## Small molecules in mouse brain, galea and periprosthetic tissue homogenates during Staphylococcus aureus biofilm infection (HILIC positive mode)

The experiment compared two Staphylococcus aureus USA300 biofilm infections in C57BL/6J mice of both sexes. In the craniotomy model, an infected skull bone flap was reimplanted. In the prosthetic joint infection model, bacteria were inoculated at the tip of a nickel-titanium wire placed in the femur. Tissue homogenates from brain and galea (overlying scalp tissue) of craniotomy mice, and from periprosthetic tissue, were collected 3, 7 and 14 days after infection, and their supernatants were profiled by HILIC mass spectrometry.

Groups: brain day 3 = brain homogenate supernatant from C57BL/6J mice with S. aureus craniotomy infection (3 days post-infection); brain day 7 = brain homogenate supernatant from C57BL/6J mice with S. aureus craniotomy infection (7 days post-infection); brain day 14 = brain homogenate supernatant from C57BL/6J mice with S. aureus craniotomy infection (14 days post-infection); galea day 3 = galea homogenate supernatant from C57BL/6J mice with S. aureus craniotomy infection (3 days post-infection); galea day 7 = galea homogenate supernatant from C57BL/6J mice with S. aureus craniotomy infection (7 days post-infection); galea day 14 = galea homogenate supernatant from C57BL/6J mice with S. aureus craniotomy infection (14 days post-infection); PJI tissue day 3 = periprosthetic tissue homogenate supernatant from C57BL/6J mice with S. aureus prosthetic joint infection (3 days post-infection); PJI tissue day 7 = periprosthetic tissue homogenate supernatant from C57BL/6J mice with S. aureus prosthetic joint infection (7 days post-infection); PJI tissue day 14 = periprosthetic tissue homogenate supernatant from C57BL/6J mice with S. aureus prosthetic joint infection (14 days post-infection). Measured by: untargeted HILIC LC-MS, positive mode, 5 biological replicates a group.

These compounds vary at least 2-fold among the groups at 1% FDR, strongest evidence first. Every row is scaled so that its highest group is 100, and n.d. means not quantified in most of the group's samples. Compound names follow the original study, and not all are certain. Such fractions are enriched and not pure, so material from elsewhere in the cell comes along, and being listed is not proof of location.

name	brain day 3	brain day 7	brain day 14	galea day 3	galea day 7	galea day 14	PJI tissue day 3	PJI tissue day 7	PJI tissue day 14
3-Phenylpropionic acid	79	100	66	<1	<1	<1	<1	<1	<1
Spaglumic acid	84	100	64	1	<1	1	<1	<1	<1
Adenosine	95	100	83	1	<1	1	<1	1	<1
Homoanserine	100	92	68	2	<1	3	<1	<1	<1
gamma-Butyrobetaine	69	100	85	2	<1	1	<1	<1	<1
Adenine	91	100	68	4	1	5	1	2	2
Hypoxanthine	60	100	75	4	5	8	2	11	7
8-Hydroxy-2'-deoxyguanosine	84	100	68	<1	3	7	<1	3	3
Lysylleucine	89	100	59	13	4	9	6	13	15
GDP-mannose	82	100	61	2	4	5	5	10	10
Glutarylcarnitine	100	94	56	21	9	21	19	11	13
Acetylhistamine	7	4	2	78	41	100	39	29	50
N6-Methyllysine	74	100	79	17	9	13	20	16	16
Leucylproline	10	9	2	100	67	83	90	64	68
S-Adenosylhomocysteine	98	100	75	16	14	17	7	36	33
N4-(beta-N-Acetylglucosaminyl)asparagine	59	100	51	13	13	12	8	26	25
3-Phosphoglyceric acid	73	100	63	10	5	9	4	7	8
Aspartic acid	71	100	74	16	13	16	11	27	22
Glutamylserine	80	100	67	24	8	7	16	15	18
Nicotinamide	64	100	73	17	15	20	10	32	30
Bilirubin	100	89	48	8	4	3	4	9	4
Histidine	53	90	100	7	6	6	12	4	8
Glycerophosphoinositol	94	100	57	16	16	19	10	28	28
Alanylproline	10	15	9	100	41	68	2	2	3
Glutamic acid	80	100	79	27	19	30	25	31	28
CMP-N-acetylneuraminic acid	62	100	51	24	22	13	12	36	46
CAR 3:0	100	82	56	18	5	17	3	10	21
N6,N6,N6-Trimethyllysine	88	100	77	34	13	34	34	28	32
N-Acetylvaline	41	100	67	21	17	18	6	24	30
Dimethylarginine	84	100	79	24	14	31	32	37	41
Phosphoenolpyruvic acid	74	100	57	21	11	20	9	10	13
UMP	12	19	16	52	20	21	29	100	70
2-Diethylaminoethanol	14	29	13	100	46	92	55	100	73
Citrulline	60	100	89	42	20	39	42	35	42
2-Aminoadipic acid	70	100	60	33	23	35	23	49	47
Lysylvaline	83	100	61	32	24	39	21	63	65
Carnosine	100	94	76	21	11	23	35	20	29
CAR 16:0;OH	10	28	8	67	34	29	47	35	100
myo-Inositol 1,2-cyclic phosphate	100	78	49	24	22	29	13	39	49
Putrescine	100	76	27	41	30	33	29	51	41
N1-Methyl-2-pyridone-5-carboxamide	60	100	49	39	24	20	12	45	42
Indoleacrylic acid	22	27	19	78	100	62	76	63	66
Sedoheptulose 7-phosphate	52	53	37	25	42	47	12	73	100
5-Methylthioribose	32	100	20	7	9	14	14	33	19
Guanidinosuccinic acid	21	14	14	78	2	59	50	70	100
LPC O-18:0	7	15	7	52	37	20	65	45	100
LPC	15	20	18	73	33	56	100	29	39
N1-Acetylspermidine	100	70	32	53	47	26	33	48	43
2-Acetamidohexanedioic acid	65	91	58	49	60	93	32	99	100
Kynuramine	100	100	93	15	28	34	13	9	33
LPC 20:4	32	34	15	100	30	45	92	34	35
CAR 2:0	66	100	48	24	21	24	14	27	31
CAR 14:2;OH	54	76	23	46	34	34	40	100	99
Pyridoxal	80	100	58	30	14	42	18	31	20
Asparaginyllysine	96	100	52	17	15	3	65	45	26
Cytosine	31	46	37	60	38	38	44	60	100
LPC 20:5	6	7	95	75	23	30	100	28	30
Fructose 1-phosphate	100	92	54	49	39	46	19	64	78
PE 18:1_18:1	63	86	96	62	5	20	100	62	18
PC O-16:0_18:2	7	31	18	68	7	18	100	49	64
CAR 5:0	67	79	54	75	34	100	71	48	55
2,4-Diamino-6-nitrotoluene	24	32	21	76	5	100	65	31	20
Pyrogallol	76	38	23	63	44	45	29	97	100
IMP	17	33	16	100	14	25	36	37	34
3-Methylcyclopentene	21	50	21	80	48	75	62	100	40
Platelet-activating factor	29	41	20	69	31	44	100	56	50
Homocitrulline	88	100	69	84	42	83	100	59	66
Phenazone	28	38	24	87	7	88	100	38	9
Xanthosine	92	95	75	76	47	85	100	67	70
Valine	31	62	51	100	10	91	58	86	99
Carnitine	69	100	41	36	42	35	21	35	30
Methionine sulfoxide	22	40	21	80	56	88	76	63	100
Diethylamine	43	96	33	70	79	100	60	64	54
Deanol	58	81	53	100	44	89	77	71	71
Theaspirane	75	81	60	82	33	88	100	54	65
Octyl gallate	57	72	50	100	46	86	94	52	58

Spaglumic acid (N-acetylaspartylglutamate, a neuropeptide abundant in the brain) is detected almost only in brain, as are homoanserine, gamma-butyrobetaine, adenosine and adenine. The opposite pattern holds for acetylhistamine and leucylproline, which are much higher at the infected galea and joint sites than in brain. Alanylproline is largely confined to galea.